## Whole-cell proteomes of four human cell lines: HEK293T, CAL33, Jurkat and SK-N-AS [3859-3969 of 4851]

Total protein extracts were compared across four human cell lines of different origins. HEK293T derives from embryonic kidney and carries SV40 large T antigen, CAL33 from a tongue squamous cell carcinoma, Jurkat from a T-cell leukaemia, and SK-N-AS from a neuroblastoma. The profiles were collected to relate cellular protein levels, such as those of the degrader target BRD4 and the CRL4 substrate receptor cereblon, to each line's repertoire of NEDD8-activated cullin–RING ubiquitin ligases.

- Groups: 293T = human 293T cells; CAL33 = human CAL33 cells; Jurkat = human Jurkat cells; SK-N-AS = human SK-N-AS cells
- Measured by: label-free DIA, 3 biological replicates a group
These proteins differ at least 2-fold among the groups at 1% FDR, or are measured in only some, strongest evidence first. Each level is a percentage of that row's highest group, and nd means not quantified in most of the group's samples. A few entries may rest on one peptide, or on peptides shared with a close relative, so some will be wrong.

- E3 ubiquitin-protein ligase MARCHF7 (MARCHF7) [Q9H992]: 293T = 63, CAL33 = 100, Jurkat = 77, SK-N-AS = 41
- Alanyl-tRNA editing protein Aarsd1 (AARSD1) [Q9BTE6]: 293T = 49, CAL33 = 54, Jurkat = 100, SK-N-AS = 79
- Polymerase delta-interacting protein 3 (POLDIP3) [Q9BY77]: 293T = 86, CAL33 = 82, Jurkat = 100, SK-N-AS = 48
- Peptidyl-prolyl cis-trans isomerase FKBP2 (FKBP2) [P26885]: 293T = 47, CAL33 = 75, Jurkat = 57, SK-N-AS = 100
- Single-stranded DNA-binding protein 3 (SSBP3) [Q9BWW4]: 293T = 73, CAL33 = 39, Jurkat = 100, SK-N-AS = 53
- Mitochondrial potassium channel ATP-binding subunit (ABCB8) [Q9NUT2]: 293T = 47, CAL33 = 71, Jurkat = 100, SK-N-AS = 42
- Phosphoinositide 3-kinase regulatory subunit 5 (PIK3R5) [Q8WYR1]: 293T = 23, CAL33 = 25, Jurkat = 20, SK-N-AS = 100
- Toll-interacting protein (TOLLIP) [Q9H0E2]: 293T = 48, CAL33 = 100, Jurkat = 54, SK-N-AS = 44
- Ras-related protein Rab-35 (RAB35) [Q15286]: 293T = 48, CAL33 = 73, Jurkat = 47, SK-N-AS = 100
- Ligand-dependent nuclear receptor-interacting factor 1 (LRIF1) [Q5T3J3]: 293T = 39, CAL33 = 41, Jurkat = 100, SK-N-AS = 73
- Ubiquitin conjugation factor E4 B (UBE4B) [O95155]: 293T = 87, CAL33 = 100, Jurkat = 75, SK-N-AS = 48
- ABI gene family member 3 (ABI3) [Q9P2A4]: 293T = 23, CAL33 = 96, Jurkat = 100, SK-N-AS = 82
- Dihydropyrimidinase-related protein 5 (DPYSL5) [Q9BPU6]: 293T = 100, CAL33 = 49, Jurkat = 48, SK-N-AS = 30
- BRCA2 and CDKN1A-interacting protein (BCCIP) [Q9P287]: 293T = 100, CAL33 = 56, Jurkat = 46, SK-N-AS = 86
- Proton-coupled zinc antiporter SLC30A5 (SLC30A5) [Q8TAD4]: 293T = 21, CAL33 = 70, Jurkat = 29, SK-N-AS = 100
- WD repeat-containing protein 35 (WDR35) [Q9P2L0]: 293T = 100, CAL33 = 31, Jurkat = 45, SK-N-AS = 61
- Exocyst complex component 6B (EXOC6B) [Q9Y2D4]: 293T = 41, CAL33 = 100, Jurkat = 62, SK-N-AS = 52
- Signal-induced proliferation-associated 1-like protein 1 (SIPA1L1) [O43166]: 293T = 44, CAL33 = 97, Jurkat = 100, SK-N-AS = 91
- Actin-related protein 2 (ACTR2) [P61160]: 293T = 50, CAL33 = 76, Jurkat = 100, SK-N-AS = 63
- Probable methyltransferase-like protein 25 (METTL25) [Q8N6Q8]: 293T = 100, CAL33 = 21, Jurkat = 70, SK-N-AS = nd
- Transcriptional enhancer factor TEF-1 (TEAD1) [P28347]: 293T = 49, CAL33 = 78, Jurkat = 29, SK-N-AS = 100
- mRNA-capping enzyme (RNGTT) [O60942]: 293T = 66, CAL33 = 48, Jurkat = 61, SK-N-AS = 100
- Forkhead box protein J3 (FOXJ3) [Q9UPW0]: 293T = 48, CAL33 = 52, Jurkat = 100, SK-N-AS = 62
- Transmembrane 9 superfamily member (E9PSI1): 293T = 45, CAL33 = 75, Jurkat = 48, SK-N-AS = 100
- Alpha-globin transcription factor CP2 (TFCP2) [Q12800]: 293T = 81, CAL33 = 81, Jurkat = 46, SK-N-AS = 100
- Reticulon-4 receptor-like 2 (RTN4RL2) [Q86UN3]: 293T = 27, CAL33 = nd, Jurkat = 100, SK-N-AS = nd
- Centrosomal protein of 85 kDa (CEP85) [Q6P2H3]: 293T = 87, CAL33 = 100, Jurkat = 100, SK-N-AS = 48
- Tubulin-folding cofactor B (TBCB) [Q99426]: 293T = 55, CAL33 = 46, Jurkat = 100, SK-N-AS = 83
- FERM domain-containing protein 5 (FRMD5) [Q7Z6J6]: 293T = nd, CAL33 = 28, Jurkat = nd, SK-N-AS = 100
- cGMP-inhibited 3',5'-cyclic phosphodiesterase 3B (PDE3B) [Q13370]: 293T = 56, CAL33 = 29, Jurkat = 100, SK-N-AS = 94
- H/ACA ribonucleoprotein complex non-core subunit NAF1 (NAF1) [Q96HR8]: 293T = 100, CAL33 = 41, Jurkat = 60, SK-N-AS = 55
- Transcription initiation factor TFIID subunit 9B (TAF9B) [Q9HBM6]: 293T = 100, CAL33 = 33, Jurkat = 49, SK-N-AS = 49
- Glia maturation factor gamma (GMFG) [O60234]: 293T = 29, CAL33 = 25, Jurkat = 100, SK-N-AS = 40
- Serine/threonine-protein kinase SIK2 (SIK2) [Q9H0K1]: 293T = 67, CAL33 = 100, Jurkat = 32, SK-N-AS = 31
- Zinc finger SWIM domain-containing protein 6 (ZSWIM6) [Q9HCJ5]: 293T = 100, CAL33 = 20, Jurkat = 94, SK-N-AS = 86
- Phosphatidylinositol 4-kinase type 2-alpha (PI4K2A) [Q9BTU6]: 293T = 49, CAL33 = 100, Jurkat = 81, SK-N-AS = 91
- Sulfhydryl oxidase 2 (QSOX2) [Q6ZRP7]: 293T = 49, CAL33 = 77, Jurkat = 53, SK-N-AS = 100
- Proteasome subunit beta type-8 (PSMB8) [P28062]: 293T = 22, CAL33 = 44, Jurkat = 100, SK-N-AS = 42
- Mitochondrial intermediate peptidase (MIPEP) [Q99797]: 293T = 50, CAL33 = 100, Jurkat = 60, SK-N-AS = 53
- Protein PRRC2A (PRRC2A) [P48634]: 293T = 100, CAL33 = 85, Jurkat = 47, SK-N-AS = 88
- DNA-directed RNA polymerase III subunit RPC2 (POLR3B) [Q9NW08]: 293T = 100, CAL33 = 49, Jurkat = 54, SK-N-AS = 57
- RWD domain-containing protein 4 (RWDD4) [Q6NW29]: 293T = 64, CAL33 = 36, Jurkat = 78, SK-N-AS = 100
- Zinc finger protein 292 (ZNF292) [O60281]: 293T = 37, CAL33 = 42, Jurkat = 100, SK-N-AS = 38
- UPF0547 protein C16orf87 (C16orf87) [Q6PH81]: 293T = 74, CAL33 = 30, Jurkat = 100, SK-N-AS = 49
- SLIT-ROBO Rho GTPase-activating protein 3 (SRGAP3) [O43295]: 293T = 20, CAL33 = 100, Jurkat = 61, SK-N-AS = nd
- Zinc finger E-box-binding homeobox 2 (ZEB2) [O60315]: 293T = 38, CAL33 = nd, Jurkat = nd, SK-N-AS = 100
- Caspase recruitment domain-containing protein 6 (CARD6) [Q9BX69]: 293T = nd, CAL33 = 100, Jurkat = 23, SK-N-AS = nd
- Large ribosomal subunit protein mL66 (MRPS18A) [Q9NVS2]: 293T = 86, CAL33 = 100, Jurkat = 41, SK-N-AS = 77
- MIF4G domain-containing protein (MIF4GD) [A9UHW6]: 293T = 94, CAL33 = 34, Jurkat = 100, SK-N-AS = 83
- Methylmalonate-semialdehyde/malonate-semialdehyde dehydrogenase [acylating], mitochondrial (ALDH6A1) [Q02252]: 293T = 59, CAL33 = 45, Jurkat = 71, SK-N-AS = 100
- GTP-binding protein 8 (GTPBP8) [Q8N3Z3]: 293T = 100, CAL33 = 94, Jurkat = 39, SK-N-AS = 79
- Fragile X messenger ribonucleoprotein 1 (FMR1) [Q06787]: 293T = 100, CAL33 = 57, Jurkat = 49, SK-N-AS = 50
- Vacuolar protein sorting-associated protein 37A (VPS37A) [Q8NEZ2]: 293T = 41, CAL33 = 82, Jurkat = 65, SK-N-AS = 100
- DNA polymerase epsilon subunit 2 (POLE2) [P56282]: 293T = 100, CAL33 = 47, Jurkat = 60, SK-N-AS = 36
- High affinity cationic amino acid transporter 1 (SLC7A1) [P30825]: 293T = 57, CAL33 = 100, Jurkat = 94, SK-N-AS = 49
- NADH dehydrogenase [ubiquinone] 1 alpha subcomplex subunit 5 (NDUFA5) [Q16718]: 293T = 74, CAL33 = 77, Jurkat = 47, SK-N-AS = 100
- E3 ubiquitin-protein ligase RNF34 (RNF34) [Q969K3]: 293T = 93, CAL33 = 41, Jurkat = 80, SK-N-AS = 100
- Bifunctional peptidase and arginyl-hydroxylase JMJD5 (KDM8) [Q8N371]: 293T = 100, CAL33 = 28, Jurkat = 87, SK-N-AS = 38
- Ankyrin repeat and IBR domain-containing protein 1 (ANKIB1) [Q9P2G1]: 293T = 37, CAL33 = 67, Jurkat = 24, SK-N-AS = 100
- Lysine-specific demethylase RSBN1L (RSBN1L) [Q6PCB5]: 293T = 70, CAL33 = 49, Jurkat = 100, SK-N-AS = 49
- Cysteine-rich and transmembrane domain-containing protein 1 (CYSTM1) [Q9H1C7]: 293T = 58, CAL33 = 43, Jurkat = 100, SK-N-AS = 50
- Cell growth-regulating nucleolar protein (LYAR) [Q9NX58]: 293T = 49, CAL33 = 49, Jurkat = 100, SK-N-AS = 49
- Tumor necrosis factor receptor superfamily member 5 (CD40) [P25942]: 293T = 24, CAL33 = 100, Jurkat = nd, SK-N-AS = nd
- Bifunctional phosphoribosylaminoimidazole carboxylase/phosphoribosylaminoimidazole succinocarboxamide synthetase (PAICS) [P22234]: 293T = 69, CAL33 = 48, Jurkat = 100, SK-N-AS = 62
- DENN domain-containing protein 1A (DENND1A) [Q8TEH3]: 293T = nd, CAL33 = 25, Jurkat = 100, SK-N-AS = 34
- Homeobox protein PKNOX1 (PKNOX1) [P55347]: 293T = 100, CAL33 = 34, Jurkat = 69, SK-N-AS = 34
- Lysosomal cobalamin transporter ABCD4 (ABCD4) [O14678]: 293T = 37, CAL33 = 36, Jurkat = 29, SK-N-AS = 100
- U6 snRNA-associated Sm-like protein LSm3 (LSM3) [P62310]: 293T = 74, CAL33 = 48, Jurkat = 100, SK-N-AS = 45
- Charged multivesicular body protein 1a (CHMP1A) [Q9HD42]: 293T = 84, CAL33 = 100, Jurkat = 55, SK-N-AS = 42
- Kinesin-like protein KIF1B (KIF1B) [O60333]: 293T = 92, CAL33 = 100, Jurkat = 50, SK-N-AS = 51
- RING1 and YY1-binding protein (RYBP) [Q8N488]: 293T = 81, CAL33 = 40, Jurkat = 100, SK-N-AS = 65
- Histone H4 (H4C1) [P62805]: 293T = 49, CAL33 = 45, Jurkat = 100, SK-N-AS = 44
- Zinc finger protein with KRAB and SCAN domains 1 (ZKSCAN1) [P17029]: 293T = 44, CAL33 = 47, Jurkat = 100, SK-N-AS = 66
- Bcl-2-like protein 12 (BCL2L12) [Q9HB09]: 293T = 100, CAL33 = 73, Jurkat = 46, SK-N-AS = 44
- Coagulation factor XIII A chain (F13A1) [P00488]: 293T = 39, CAL33 = 100, Jurkat = 27, SK-N-AS = 66
- Homeobox protein PKNOX2 (PKNOX2) [Q96KN3]: 293T = 100, CAL33 = nd, Jurkat = nd, SK-N-AS = 23
- Replication factor C subunit 3 (RFC3) [P40938]: 293T = 64, CAL33 = 52, Jurkat = 100, SK-N-AS = 42
- Solute carrier family 35 member F2 (SLC35F2) [Q8IXU6]: 293T = 80, CAL33 = 100, Jurkat = 86, SK-N-AS = 30
- tRNA-uridine aminocarboxypropyltransferase 2 (DTWD2) [Q8NBA8]: 293T = 91, CAL33 = 29, Jurkat = 100, SK-N-AS = 32
- Mitochondrial mRNA pseudouridine synthase RPUSD3 (RPUSD3) [Q6P087]: 293T = 100, CAL33 = 43, Jurkat = 72, SK-N-AS = 42
- Histone chaperone ASF1B (ASF1B) [Q9NVP2]: 293T = 76, CAL33 = 60, Jurkat = 100, SK-N-AS = 46
- Etoposide-induced protein 2.4 homolog (EI24) [O14681]: 293T = 100, CAL33 = 96, Jurkat = 56, SK-N-AS = 46
- Zinc finger and BTB domain-containing protein 1 (ZBTB1) [Q9Y2K1]: 293T = 33, CAL33 = 76, Jurkat = 100, SK-N-AS = 76
- Surfeit locus protein 1 (SURF1) [Q15526]: 293T = 47, CAL33 = 74, Jurkat = 96, SK-N-AS = 100
- ATPase WRNIP1 (WRNIP1) [Q96S55]: 293T = 54, CAL33 = 100, Jurkat = 99, SK-N-AS = 49
- N-acetylglucosamine-1-phosphotransferase subunit gamma (GNPTG) [Q9UJJ9]: 293T = 34, CAL33 = 70, Jurkat = 25, SK-N-AS = 100
- Dolichyl-diphosphooligosaccharide--protein glycosyltransferase subunit MAGT1 (MAGT1) [Q9H0U3]: 293T = 71, CAL33 = 58, Jurkat = 100, SK-N-AS = 46
- N-myc-interactor (NMI) [Q13287]: 293T = 32, CAL33 = 93, Jurkat = 58, SK-N-AS = 100
- Membrane protein FAM174A (FAM174A) [Q8TBP5]: 293T = 39, CAL33 = 85, Jurkat = 36, SK-N-AS = 100
- Sarcolemmal membrane-associated protein (SLMAP) [Q14BN4]: 293T = 100, CAL33 = 96, Jurkat = 98, SK-N-AS = 43
- Vasculin (GPBP1) [Q86WP2]: 293T = 100, CAL33 = 41, Jurkat = 91, SK-N-AS = 56
- Sorting nexin-8 (SNX8) [Q9Y5X2]: 293T = 40, CAL33 = 100, Jurkat = 68, SK-N-AS = 60
- Bromodomain-containing protein 8 (BRD8) [Q9H0E9]: 293T = 100, CAL33 = 48, Jurkat = 84, SK-N-AS = 95
- Guanine nucleotide exchange factor for Rab-3A (RAB3IL1) [Q8TBN0]: 293T = 37, CAL33 = 46, Jurkat = 27, SK-N-AS = 100
- Cyclin-dependent kinase 2-interacting protein (CINP) [Q9BW66]: 293T = 74, CAL33 = 32, Jurkat = 100, SK-N-AS = 84
- Ribosome-recycling factor, mitochondrial (MRRF) [Q96E11]: 293T = 47, CAL33 = 100, Jurkat = 37, SK-N-AS = 57
- Large ribosomal subunit protein bL33m (MRPL33) [O75394]: 293T = 81, CAL33 = 100, Jurkat = 44, SK-N-AS = 73
- BLOC-2 complex member HPS5 (HPS5) [Q9UPZ3]: 293T = 42, CAL33 = 95, Jurkat = 50, SK-N-AS = 100
- Coiled-coil domain-containing protein 43 (CCDC43) [Q96MW1]: 293T = 100, CAL33 = 44, Jurkat = 64, SK-N-AS = 74
- High mobility group protein B3 (HMGB3) [O15347]: 293T = 100, CAL33 = 46, Jurkat = 64, SK-N-AS = 48
- Rho guanine nucleotide exchange factor 26 (ARHGEF26) [Q96DR7]: 293T = 100, CAL33 = 26, Jurkat = nd, SK-N-AS = nd
- Kinesin heavy chain isoform 5A (KIF5A) [Q12840]: 293T = 70, CAL33 = 100, Jurkat = 37, SK-N-AS = 74
- E3 ubiquitin-protein ligase E3D (UBE3D) [Q7Z6J8]: 293T = 100, CAL33 = 29, Jurkat = 60, SK-N-AS = 74
- NEDD8 ultimate buster 1 (NUB1) [Q9Y5A7]: 293T = 100, CAL33 = 44, Jurkat = 69, SK-N-AS = 91
- Inositol polyphosphate-5-phosphatase A (INPP5A) [Q14642]: 293T = 100, CAL33 = 74, Jurkat = 37, SK-N-AS = 67
- Glucoside xylosyltransferase 1 (GXYLT1) [Q4G148]: 293T = 89, CAL33 = 40, Jurkat = 100, SK-N-AS = 81
- Hyccin (HYCC1) [Q9BYI3]: 293T = 72, CAL33 = 100, Jurkat = 39, SK-N-AS = nd
- Zinc finger protein 687 (ZNF687) [Q8N1G0]: 293T = 81, CAL33 = 80, Jurkat = 47, SK-N-AS = 100
- S1 RNA-binding domain-containing protein 1 (SRBD1) [Q8N5C6]: 293T = 100, CAL33 = 67, Jurkat = 43, SK-N-AS = 56
- Zinc transporter 7 (SLC30A7) [Q8NEW0]: 293T = 47, CAL33 = 82, Jurkat = 39, SK-N-AS = 100
- Lysophospholipid acyltransferase LPCAT4 (LPCAT4) [Q643R3]: 293T = 45, CAL33 = 100, Jurkat = 42, SK-N-AS = 69